Title: Mouse colonic epithelial cells with and without attached Citrobacter rodentium, wild-type or accessory-effector-deleted strain (1 to 243 of 3402)

Citrobacter rodentium is a mouse enteric pathogen that attaches to colonic epithelial cells and injects effector proteins through a type III secretion system. EpCAM+ epithelial cells were sorted from the distal colon of C57BL/6 mice six days after infection with wild-type bacteria or with a strain lacking 12 accessory effectors (CRM12). In each infection, cells carrying attached bacteria were separated from epithelial cells without bacteria, and epithelial cells from uninfected mice served as the baseline. Each sample was pooled from several mice.

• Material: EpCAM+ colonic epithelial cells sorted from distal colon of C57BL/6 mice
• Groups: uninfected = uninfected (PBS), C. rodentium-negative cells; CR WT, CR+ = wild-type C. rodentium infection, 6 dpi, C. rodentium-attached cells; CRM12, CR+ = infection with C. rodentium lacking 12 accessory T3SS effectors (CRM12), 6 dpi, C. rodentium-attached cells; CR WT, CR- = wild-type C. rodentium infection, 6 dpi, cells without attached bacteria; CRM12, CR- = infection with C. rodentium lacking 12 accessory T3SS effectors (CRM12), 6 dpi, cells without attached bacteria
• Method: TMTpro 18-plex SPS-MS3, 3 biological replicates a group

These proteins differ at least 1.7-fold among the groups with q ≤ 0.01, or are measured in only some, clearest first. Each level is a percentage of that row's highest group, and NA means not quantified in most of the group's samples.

symbol	accession	protein	organism	uninfected	CR WT, CR+	CRM12, CR+	CR WT, CR-	CRM12, CR-
Cyp2c55	Q9D816	Cytochrome P450 2C55	Mus musculus	100	4	7	4	7
Slc5a9	Q8VDT1	Sodium/glucose cotransporter 4	Mus musculus	11	81	85	90	100
Tppp3	Q9CRB6	Tubulin polymerization-promoting protein family member 3	Mus musculus	100	8	13	6	16
Cd177	Q8R2S8	CD177 antigen	Mus musculus	8	34	25	100	58
Crip1	P63254	Cysteine-rich protein 1	Mus musculus	100	8	11	12	20
Clca3a1	Q9QX15	Calcium-activated chloride channel regulator 3A-1	Mus musculus	9	69	65	100	84
Ca1	P13634	Carbonic anhydrase 1	Mus musculus	100	10	13	12	19
Ckmt2	Q6P8J7	Creatine kinase S-type, mitochondrial	Mus musculus	100	18	23	7	16
Mfsd2a	Q9DA75	Sodium-dependent lysophosphatidylcholine symporter 1	Mus musculus	10	92	78	100	75
Plet1	Q8VEN2	Placenta-expressed transcript 1 protein	Mus musculus	8	93	70	100	73
Icam1	P13597	Intercellular adhesion molecule 1	Mus musculus	12	44	33	100	55
Rbp2	Q08652	Retinol-binding protein 2	Mus musculus	100	9	12	12	16
Osmr	O70458	Oncostatin-M-specific receptor subunit beta	Mus musculus	11	100	74	71	56
Tppp	Q7TQD2	Tubulin polymerization-promoting protein	Mus musculus	100	9	11	10	17
Eno3	P21550	Beta-enolase	Mus musculus	100	18	24	12	16
Nek3	Q9R0A5	Serine/threonine-protein kinase Nek3	Mus musculus	100	10	12	20	23
Cdkn2b	P55271	Cyclin-dependent kinase 4 inhibitor B	Mus musculus	100	9	13	12	11
Nos2	P29477	Nitric oxide synthase, inducible	Mus musculus	7	47	25	100	40
Slc20a1	Q61609	Sodium-dependent phosphate transporter 1	Mus musculus	100	13	19	17	22
Fhl1	P97447	Four and a half LIM domains protein 1	Mus musculus	100	20	27	13	21
Selenbp1	P17563	Methanethiol oxidase	Mus musculus	100	11	14	14	22
Pck1	Q9Z2V4	Phosphoenolpyruvate carboxykinase, cytosolic [GTP]	Mus musculus	100	11	19	12	20
Duoxa2	Q9D311	Dual oxidase maturation factor 2	Mus musculus	12	100	85	65	61
Sting1	Q3TBT3	Stimulator of interferon genes protein	Mus musculus	16	87	71	100	87
Stk10	O55098	Serine/threonine-protein kinase 10	Mus musculus	100	15	20	12	23
Ca2	P00920	Carbonic anhydrase 2	Mus musculus	100	13	17	17	27
Ugdh	O70475	UDP-glucose 6-dehydrogenase	Mus musculus	100	28	30	16	20
Abcb1a	P21447	ATP-dependent translocase ABCB1	Mus musculus	100	21	32	15	21
Bax	Q07813	Apoptosis regulator BAX	Mus musculus	100	13	18	36	40
Galm	Q8K157	Galactose mutarotase	Mus musculus	100	13	19	23	30
Prdx6	O08709	Peroxiredoxin-6	Mus musculus	100	14	16	14	18
Hmgcr	Q01237	3-hydroxy-3-methylglutaryl-coenzyme A reductase	Mus musculus	15	100	52	49	43
Sult1d1	Q3UZZ6	Sulfotransferase 1 family member D1	Mus musculus	100	13	15	17	21
Noct	O35710	Nocturnin	Mus musculus	100	20	27	14	22
nleH	D2TRX7	T3SS effector protein NleH	Citrobacter rodentium	NA	100	11	NA	NA
Iyd	Q9DCX8	Iodotyrosine deiodinase 1	Mus musculus	100	22	35	13	24
Apobec3	Q99J72	DNA dC->dU-editing enzyme APOBEC-3	Mus musculus	16	74	62	100	70
Fosb	P13346	Protein FosB	Mus musculus	12	100	86	35	36
Clca4a	Q6Q473	Calcium-activated chloride channel regulator 4A	Mus musculus	15	100	92	55	49
Scin	Q60604	Scinderin	Mus musculus	100	34	40	16	24
Rtn1	Q8K0T0	Reticulon-1	Mus musculus	100	15	20	13	17
Sun2	Q8BJS4	SUN domain-containing protein 2	Mus musculus	100	19	25	20	24
Cpm	Q80V42	Carboxypeptidase M	Mus musculus	100	35	45	17	30
Nox1	Q8CIZ9	NADPH oxidase 1	Mus musculus	16	26	27	100	65
Dhrs9	Q58NB6	Dehydrogenase/reductase SDR family member 9	Mus musculus	14	78	100	46	41
Abcb11	Q9QY30	Bile salt export pump	Mus musculus	100	25	37	16	24
Adgrf1	Q8VEC3	Adhesion G-protein coupled receptor F1	Mus musculus	15	100	74	75	70
Hsd3b3	P26150	3 beta-hydroxysteroid dehydrogenase/Delta 5-->4-isomerase type 3	Mus musculus	100	19	27	17	24
Ces2c	Q91WG0	Acylcarnitine hydrolase	Mus musculus	100	22	28	17	25
Phospho1	Q8R2H9	Phosphoethanolamine/phosphocholine phosphatase	Mus musculus	100	25	25	13	15
Ccn1	P18406	CCN family member 1	Mus musculus	12	100	69	23	22
Slc30a10	Q3UVU3	Calcium/manganese antiporter SLC30A10	Mus musculus	100	12	18	13	16
Clic5	Q8BXK9	Chloride intracellular channel protein 5	Mus musculus	100	15	18	15	24
Fxyd4	Q9D2W0	FXYD domain-containing ion transport regulator 4	Mus musculus	100	29	38	14	24
Fmo5	P97872	Flavin-containing monooxygenase 5	Mus musculus	100	22	33	19	24
Kbtbd11	Q8BNW9	Kelch repeat and BTB domain-containing protein 11	Mus musculus	100	14	17	16	25
Slc15a1	Q9JIP7	Solute carrier family 15 member 1	Mus musculus	100	26	30	15	26
Lpo	Q5SW46	Lactoperoxidase	Mus musculus	15	44	48	100	87
Sfxn3	Q91V61	Sideroflexin-3	Mus musculus	100	21	28	19	26
ROD_03821	D2TK34	Putative zinc-binding dehydrogenase	Citrobacter rodentium	NA	100	19	NA	NA
Slc51b	Q80WK2	Organic solute transporter subunit beta	Mus musculus	14	100	78	76	63
Oplah	Q8K010	5-oxoprolinase	Mus musculus	100	16	20	18	23
Stxbp1	O08599	Syntaxin-binding protein 1	Mus musculus	100	26	30	18	23
pduJ	D2TPR3	Propanediol utilization protein	Citrobacter rodentium	NA	100	10	NA	NA
Hpgds	Q9JHF7	Hematopoietic prostaglandin D synthase	Mus musculus	100	16	20	18	21
Pcsk9	Q80W65	Proprotein convertase subtilisin/kexin type 9	Mus musculus	13	58	47	100	64
Tifa	Q793I8	TRAF-interacting protein with FHA domain-containing protein A	Mus musculus	19	54	49	100	77
Slc40a1	Q9JHI9	Ferroportin	Mus musculus	100	21	26	19	24
Q91V76	Q91V76	Ester hydrolase C11orf54 homolog	Mus musculus	100	15	20	28	33
Cd14	P10810	Monocyte differentiation antigen CD14	Mus musculus	19	65	46	100	68
phoA	D2TKW7	Alkaline phosphatase	Citrobacter rodentium	NA	100	15	NA	NA
Sord	Q64442	Sorbitol dehydrogenase	Mus musculus	100	19	24	27	37
Kyat1	Q8BTY1	Kynurenine--oxoglutarate transaminase 1	Mus musculus	100	17	24	19	25
Hmox1	P14901	Heme oxygenase 1	Mus musculus	17	100	94	56	57
Ddc	O88533	Aromatic-L-amino-acid decarboxylase	Mus musculus	100	17	22	19	28
Ogn	Q62000	Mimecan	Mus musculus	85	95	100	16	23
Far1	Q922J9	Fatty acyl-CoA reductase 1	Mus musculus	20	66	79	100	96
Clca1	Q9D7Z6	Calcium-activated chloride channel regulator 1	Mus musculus	100	50	50	15	20
Fabp2	P55050	Fatty acid-binding protein, intestinal	Mus musculus	100	15	20	30	30
Slc26a3	Q9WVC8	Chloride anion exchanger	Mus musculus	100	19	31	16	30
Ly6c1	P0CW02	Lymphocyte antigen 6C1	Mus musculus	16	100	66	54	55
Fermt2	Q8CIB5	Fermitin family homolog 2	Mus musculus	100	78	69	16	14
Atp1b2	P14231	Sodium/potassium-transporting ATPase subunit beta-2	Mus musculus	12	100	90	23	24
Far2	Q7TNT2	Fatty acyl-CoA reductase 2	Mus musculus	18	36	36	100	64
Tnfrsf1b	P25119	Tumor necrosis factor receptor superfamily member 1B	Mus musculus	17	70	46	100	66
Stk17b	Q8BG48	Serine/threonine-protein kinase 17B	Mus musculus	100	22	33	21	28
Ssh3	Q8K330	Protein phosphatase Slingshot homolog 3	Mus musculus	100	17	20	44	45
Tgm2	P21981	Protein-glutamine gamma-glutamyltransferase 2	Mus musculus	16	100	35	48	26
Gramd2b	Q6PEM6	GRAM domain-containing protein 2B	Mus musculus	23	100	89	55	52
Fhip2a	Q8CDM8	FHF complex subunit HOOK interacting protein 2A	Mus musculus	100	17	19	16	22
Mthfd2	P18155	Bifunctional methylenetetrahydrofolate dehydrogenase/cyclohydrolase, mitochondrial	Mus musculus	15	36	36	100	67
Hpgd	Q8VCC1	15-hydroxyprostaglandin dehydrogenase [NAD(+)]	Mus musculus	100	17	23	18	21
Adh1	P00329	Alcohol dehydrogenase 1	Mus musculus	100	18	21	35	39
Zdhhc15	Q8BGJ0	Palmitoyltransferase ZDHHC15	Mus musculus	23	76	70	100	96
Gatm	Q9D964	Glycine amidinotransferase, mitochondrial	Mus musculus	20	55	58	96	100
P10404	P10404	MLV-related proviral Env polyprotein	Mus musculus	21	64	61	100	92
Slc37a2	Q9WU81	Glucose-6-phosphate exchanger SLC37A2	Mus musculus	100	24	26	18	23
S100a6	P14069	Protein S100-A6	Mus musculus	100	18	23	28	38
livK	D2TLI4	Leucine-specific ABC transporter,substrate-binding protein	Citrobacter rodentium	NA	100	19	NA	NA
ROD_41031	D2TI24	Hemolysin	Citrobacter rodentium	NA	100	18	NA	NA
Espn	Q9ET47	Espin	Mus musculus	100	22	20	16	30
Glod5	Q9D8I3	Glyoxalase domain-containing protein 5	Mus musculus	100	17	21	30	36
ROD_17461	D2TL56	Ferritin-like domain-containing protein	Citrobacter rodentium	NA	100	17	NA	NA
Cox7a1	P56392	Cytochrome c oxidase subunit 7A1, mitochondrial	Mus musculus	100	26	35	19	29
phoP	D2TUC9	Two-component response regulator	Citrobacter rodentium	NA	100	16	NA	NA
Cep55	Q8BT07	Centrosomal protein of 55 kDa	Mus musculus	22	49	50	100	80
Pdk2	Q9JK42	[Pyruvate dehydrogenase (acetyl-transferring)] kinase isozyme 2, mitochondrial	Mus musculus	100	27	35	23	30
yjbJ	D2TSL5	UPF0337 protein YjbJ	Citrobacter rodentium	NA	100	16	NA	NA
ROD_15811	D2TJC9	Putative zinc-binding dehydrogenase	Citrobacter rodentium	NA	100	18	NA	NA
ssuA	D2TS73	Putative aliphatic sulfonates ABC transporter,substrate-binding protein	Citrobacter rodentium	NA	100	17	NA	NA
Dio1	Q61153	Type I iodothyronine deiodinase	Mus musculus	100	32	35	18	30
Il18bp	Q9Z0M9	Interleukin-18-binding protein	Mus musculus	16	100	71	90	74
talA	D2TT99	Transaldolase	Citrobacter rodentium	NA	100	18	NA	NA
Thnsl2	Q80W22	Threonine synthase-like 2	Mus musculus	100	19	20	25	28
mglB	D2TRH8	D-galactose/methyl-galactoside binding periplasmic protein MglB	Citrobacter rodentium	NA	100	12	NA	NA
Glrx	Q9QUH0	Glutaredoxin-1	Mus musculus	100	18	21	25	34
fbaB	D2TQN9	Fructose-bisphosphate aldolase class 1	Citrobacter rodentium	NA	100	19	NA	NA
Gstt1	Q64471	Glutathione S-transferase theta-1	Mus musculus	100	31	38	22	26
Hint1	P70349	Adenosine 5'-monophosphoramidase HINT1	Mus musculus	100	21	25	40	49
Pura	P42669	Transcriptional activator protein Pur-alpha	Mus musculus	100	27	24	24	31
Fut2	Q9JL27	Galactoside alpha-(1,2)-fucosyltransferase 2	Mus musculus	26	100	84	77	73
gabD	D2TNE2	Succinate-semialdehyde dehydrogenase	Citrobacter rodentium	NA	100	19	NA	NA
Cndp2	Q9D1A2	Cytosolic non-specific dipeptidase	Mus musculus	100	21	20	28	30
Iigp1	Q9QZ85	Interferon-inducible GTPase 1	Mus musculus	15	100	46	73	35
tkrA	D2TJV3	Glyoxylate/hydroxypyruvate reductase B	Citrobacter rodentium	NA	100	19	NA	NA
Lxn	P70202	Latexin	Mus musculus	100	18	21	49	53
ROD_01681	D2TI52	UPF0325 protein ROD_01681	Citrobacter rodentium	NA	100	19	NA	NA
Pfkm	P47857	ATP-dependent 6-phosphofructokinase, muscle type	Mus musculus	100	37	43	24	27
Plekha1	Q8BUL6	Pleckstrin homology domain-containing family A member 1	Mus musculus	100	24	25	21	25
ROD_46301	D2TP92	Transcriptional regulator	Citrobacter rodentium	NA	100	21	NA	NA
katE	D2TGS4	Catalase	Citrobacter rodentium	NA	100	18	NA	NA
Dpysl3	Q62188	Dihydropyrimidinase-related protein 3	Mus musculus	100	62	55	22	28
Tfrc	Q62351	Transferrin receptor protein 1	Mus musculus	20	60	71	100	95
osmC	D2TJA3	Peroxiredoxin (Osmotically-inducible protein C)	Citrobacter rodentium	NA	100	17	NA	NA
Cebpb	P28033	CCAAT/enhancer-binding protein beta	Mus musculus	17	100	88	73	63
Tnfaip3	Q60769	Tumor necrosis factor alpha-induced protein 3	Mus musculus	22	84	81	100	75
ROD_10631	D2TT25	Cytoplasmic protein	Citrobacter rodentium	NA	100	19	NA	NA
Slc26a2	Q62273	Sulfate transporter	Mus musculus	100	28	32	22	30
ugpB	D2TLJ1	Glycerol-3-phosphate ABC transporter,substrate-binding protein	Citrobacter rodentium	NA	100	15	NA	NA
pstS	D2THB1	Phosphate-binding protein PstS	Citrobacter rodentium	NA	100	17	NA	NA
ROD_35531	D2TQX4	Putative short chain dehydrogenase	Citrobacter rodentium	NA	100	16	NA	NA
Gpx4	O70325	Phospholipid hydroperoxide glutathione peroxidase GPX4	Mus musculus	100	25	33	29	35
osmY	D2TRY4	Osmotically-inducible protein Y	Citrobacter rodentium	NA	100	18	NA	NA
Nop53	Q8BK35	Ribosome biogenesis protein NOP53	Mus musculus	23	51	49	100	77
Sult2b1	O35400	Sulfotransferase 2B1	Mus musculus	100	18	15	15	18
Il1rn	P25085	Interleukin-1 receptor antagonist protein	Mus musculus	100	20	19	34	35
ssuE	D2TS74	FMN reductase (sulfate starvation-induced protein)	Citrobacter rodentium	NA	100	22	NA	NA
Nt5c3a	Q9D020	Cytosolic 5'-nucleotidase 3A	Mus musculus	100	25	28	30	34
Cryl1	Q99KP3	Lambda-crystallin homolog	Mus musculus	100	20	23	29	33
Gbe1	Q9D6Y9	1,4-alpha-glucan-branching enzyme	Mus musculus	100	23	21	33	39
Mgat4c	Q9D306	Alpha-1,3-mannosyl-glycoprotein 4-beta-N-acetylglucosaminyltransferase C	Mus musculus	24	100	94	88	90
Inpp5j	P59644	Phosphatidylinositol 4,5-bisphosphate 5-phosphatase A	Mus musculus	100	22	22	22	30
Hk1	P17710	Hexokinase-1	Mus musculus	100	21	24	42	47
Plekhg6	Q8R0J1	Pleckstrin homology domain-containing family G member 6	Mus musculus	100	38	49	22	31
nagB	D2TNI4	Glucosamine-6-phosphate deaminase	Citrobacter rodentium	NA	100	16	NA	NA
Vdr	P48281	Vitamin D3 receptor	Mus musculus	100	22	27	26	31
Gnl3	Q8CI11	Guanine nucleotide-binding protein-like 3	Mus musculus	23	44	49	100	81
Plod3	Q9R0E1	Multifunctional procollagen lysine hydroxylase and glycosyltransferase LH3	Mus musculus	26	53	61	100	90
frr	D2TI59	Ribosome-recycling factor	Citrobacter rodentium	NA	100	22	NA	NA
Dmbt1	Q60997	Scavenger receptor cysteine-rich domain-containing protein DMBT1	Mus musculus	26	93	72	100	82
ROD_17481	D2TL58	Putative catalase	Citrobacter rodentium	NA	100	21	NA	NA
ROD_44531	D2TMD4	OsmC family protein	Citrobacter rodentium	NA	100	23	NA	NA
Tns1	E9Q0S6	Tensin-1	Mus musculus	100	99	92	19	23
Nherf1	P70441	Na(+)/H(+) exchange regulatory cofactor NHE-RF1	Mus musculus	100	21	24	21	30
Tmem176a	Q9DCS1	Transmembrane protein 176A	Mus musculus	20	45	48	100	76
ROD_33731	D2TP19	Protein adenylyltransferase	Citrobacter rodentium	NA	100	23	NA	NA
ROD_06201	D2TMQ0	ERF1_3 domain-containing protein	Citrobacter rodentium	NA	100	19	NA	NA
Tns4	Q8BZ33	Tensin-4	Mus musculus	100	33	42	26	36
Lbp	Q61805	Lipopolysaccharide-binding protein	Mus musculus	20	83	67	100	63
ROD_46791	D2TQ21	Putative general stress protein	Citrobacter rodentium	NA	100	21	NA	NA
bcp	D2TTB5	Thioredoxin peroxidase	Citrobacter rodentium	NA	100	22	NA	NA
Slpi	P97430	Antileukoproteinase	Mus musculus	15	94	100	36	39
pckA	D2TLN6	Phosphoenolpyruvate carboxykinase (ATP)	Citrobacter rodentium	NA	100	20	NA	NA
ROD_33141	D2TNX5	Putative endoribonuclease	Citrobacter rodentium	NA	100	22	NA	NA
Bid	P70444	BH3-interacting domain death agonist	Mus musculus	100	22	26	53	60
Gde1	Q9JL56	Glycerophosphodiester phosphodiesterase 1	Mus musculus	100	49	48	22	30
Noc2l	Q9WV70	Nucleolar complex protein 2 homolog	Mus musculus	24	44	46	100	82
Nedd9	O35177	Enhancer of filamentation 1	Mus musculus	100	23	27	23	30
Ftsj3	Q9DBE9	pre-rRNA 2'-O-ribose RNA methyltransferase FTSJ3	Mus musculus	23	46	46	100	76
uspF	D2TMQ1	Universal stress protein f	Citrobacter rodentium	NA	100	25	NA	NA
Prkcd	P28867	Protein kinase C delta type	Mus musculus	100	25	30	27	38
Top2a	Q01320	DNA topoisomerase 2-alpha	Mus musculus	20	35	31	100	61
ROD_18851	D2TMT4	Putative membrane protein	Citrobacter rodentium	NA	100	19	NA	NA
aspC	D2TS65	Aminotransferase	Citrobacter rodentium	NA	100	20	NA	NA
Cd44	P15379	CD44 antigen	Mus musculus	20	37	30	100	56
ROD_15771	D2TJC7	Possible exported protein	Citrobacter rodentium	NA	100	19	NA	NA
Cdk1	P11440	Cyclin-dependent kinase 1	Mus musculus	22	47	51	100	68
Ankh	Q9JHZ2	Mineralization regulator ANKH	Mus musculus	100	26	36	30	35
F2	P19221	Prothrombin	Mus musculus	66	100	77	27	23
ROD_14951	D2TID2	Putative exported protein	Citrobacter rodentium	NA	100	18	NA	NA
Slc4a4	O88343	Electrogenic sodium bicarbonate cotransporter 1	Mus musculus	100	25	31	35	34
Ckb	Q04447	Creatine kinase B-type	Mus musculus	100	92	92	25	23
Pglyrp1	O88593	Peptidoglycan recognition protein 1	Mus musculus	20	100	63	90	77
ROD_49501	D2TSR8	Transposase	Citrobacter rodentium	NA	100	20	NA	NA
Tmt1b	Q9DD20	Thiol S-methyltransferase TMT1B	Mus musculus	100	41	45	26	37
ROD_12011	D2TTX2	ABC transporter, periplasmic binding component	Citrobacter rodentium	NA	100	22	NA	NA
Bst2	Q8R2Q8	Bone marrow stromal antigen 2	Mus musculus	20	73	61	100	80
Mcoln1	Q99J21	Mucolipin-1	Mus musculus	100	32	29	24	26
ROD_12311	D2TUE1	Putative exported protein	Citrobacter rodentium	NA	100	19	NA	NA
nrdF	D2TLH4	Ribonucleoside-diphosphate reductase subunit beta	Citrobacter rodentium	NA	100	20	NA	NA
Cfh	P06909	Complement factor H	Mus musculus	25	100	55	64	43
gltI	D2TNH2	Glutamate/aspartate ABC transporter,substrate-binding protein	Citrobacter rodentium	NA	100	19	NA	NA
grxB	D2TT71	Glutaredoxin 2	Citrobacter rodentium	NA	100	21	NA	NA
Sqle	P52019	Squalene monooxygenase	Mus musculus	23	100	78	66	59
prlC	D2TKN6	oligopeptidase A	Citrobacter rodentium	NA	100	22	NA	NA
potF	D2TQG9	Putrescine-binding periplasmic protein	Citrobacter rodentium	NA	100	19	NA	NA
Fbln5	Q9WVH9	Fibulin-5	Mus musculus	92	100	90	20	23
Abca1	P41233	Phospholipid-transporting ATPase ABCA1	Mus musculus	15	100	93	41	43
fldA	D2TNJ6	Flavodoxin	Citrobacter rodentium	NA	100	21	NA	NA
Gpx1	P11352	Glutathione peroxidase 1	Mus musculus	100	26	36	25	35
Nfkb2	Q9WTK5	Nuclear factor NF-kappa-B p100 subunit	Mus musculus	100	22	33	50	51
cesF	D2TKF0	T3SS chaperone CesF	Citrobacter rodentium	NA	100	23	NA	NA
Filip1l	Q6P6L0	Filamin A-interacting protein 1-like	Mus musculus	100	24	30	24	33
ssuD1	D2TS72	Alkanesulfonate monooxygenase	Citrobacter rodentium	NA	100	22	NA	NA
P4ha1	Q60715	Prolyl 4-hydroxylase subunit alpha-1	Mus musculus	21	96	100	41	40
qor	D2TRT6	Quinone oxidoreductase	Citrobacter rodentium	NA	100	23	NA	NA
Cldn4	O35054	Claudin-4	Mus musculus	100	70	70	22	27
Nlrp6	Q91WS2	NACHT, LRR and PYD domains-containing protein 6	Mus musculus	100	26	30	30	40
Abhd14b	Q8VCR7	Putative protein-lysine deacylase ABHD14B	Mus musculus	100	24	29	44	51
ROD_11981	D2TTW9	Thioredoxin domain-containing protein	Citrobacter rodentium	NA	100	24	NA	NA
rpmA	D2TP97	50S ribosomal protein L27	Citrobacter rodentium	NA	100	26	NA	NA
Efemp1	Q8BPB5	EGF-containing fibulin-like extracellular matrix protein 1	Mus musculus	100	88	84	22	25
trxA	D2TH64	Thioredoxin	Citrobacter rodentium	NA	100	22	NA	NA
Fth1	P09528	Ferritin heavy chain	Mus musculus	100	25	27	18	20
rpmE	D2TTL4	50S ribosomal protein L31	Citrobacter rodentium	NA	100	21	NA	NA
cspA	D2TJU9	Cold shock protein	Citrobacter rodentium	NA	100	22	NA	NA
Slc7a5	Q9Z127	Large neutral amino acids transporter small subunit 1	Mus musculus	25	55	59	100	85
ROD_08441	D2TQF5	Putative glutathione S-transferase	Citrobacter rodentium	NA	100	24	NA	NA
Cbr1	P48758	Carbonyl reductase [NADPH] 1	Mus musculus	100	30	26	36	37
nusG	D2TTH6	Transcription termination/antitermination protein NusG	Citrobacter rodentium	NA	100	23	NA	NA
Txndc17	Q9CQM5	Thioredoxin domain-containing protein 17	Mus musculus	100	24	31	48	58
Agfg2	Q80WC7	Arf-GAP domain and FG repeat-containing protein 2	Mus musculus	100	27	30	27	34
Fbln1	Q08879	Fibulin-1	Mus musculus	100	85	76	28	25
Cda	P56389	Cytidine deaminase	Mus musculus	100	25	30	32	43
proX	D2TLH1	Glycine betaine/L-proline ABC transporter,substrate-binding protein	Citrobacter rodentium	NA	100	20	NA	NA
rcsB	D2TSD1	Transcriptional regulatory protein RcsB	Citrobacter rodentium	NA	100	23	NA	NA
ihfB	D2TS48	Integration host factor subunit beta	Citrobacter rodentium	NA	100	24	NA	NA
pyrI	D2TNX6	Aspartate carbamoyltransferase regulatory chain	Citrobacter rodentium	NA	100	25	NA	NA
Gstt3	Q99L20	Glutathione S-transferase theta-3	Mus musculus	100	23	26	39	38
fnr	D2TK88	Fumarate and nitrate reduction regulatory protein	Citrobacter rodentium	NA	100	21	NA	NA
thiJ	D2TL11	4-methyl-5(B-hydroxyethyl)-thiazole monophosphate biosynthesis protein	Citrobacter rodentium	NA	100	23	NA	NA
minE	D2TM18	Cell division topological specificity factor	Citrobacter rodentium	NA	100	20	NA	NA
Btnl1	Q7TST0	Butyrophilin-like protein 1	Mus musculus	100	23	30	25	33

Proteins typical of differentiated colonocytes, such as carbonic anhydrases 1 and 2, Cyp2c55, Pck1 and Rbp2, are highest in cells from uninfected mice and several-fold lower in every infected group. Inflammation-induced proteins, including inducible nitric oxide synthase (Nos2), Icam1, Cd177, Duoxa2 and the oncostatin M receptor, rise in all infected groups, including cells with no attached bacteria, which share the inflamed tissue. Bacterial proteins are not detected in the groups without attached bacteria and are lower in CRM12-attached cells than in wild-type-attached cells.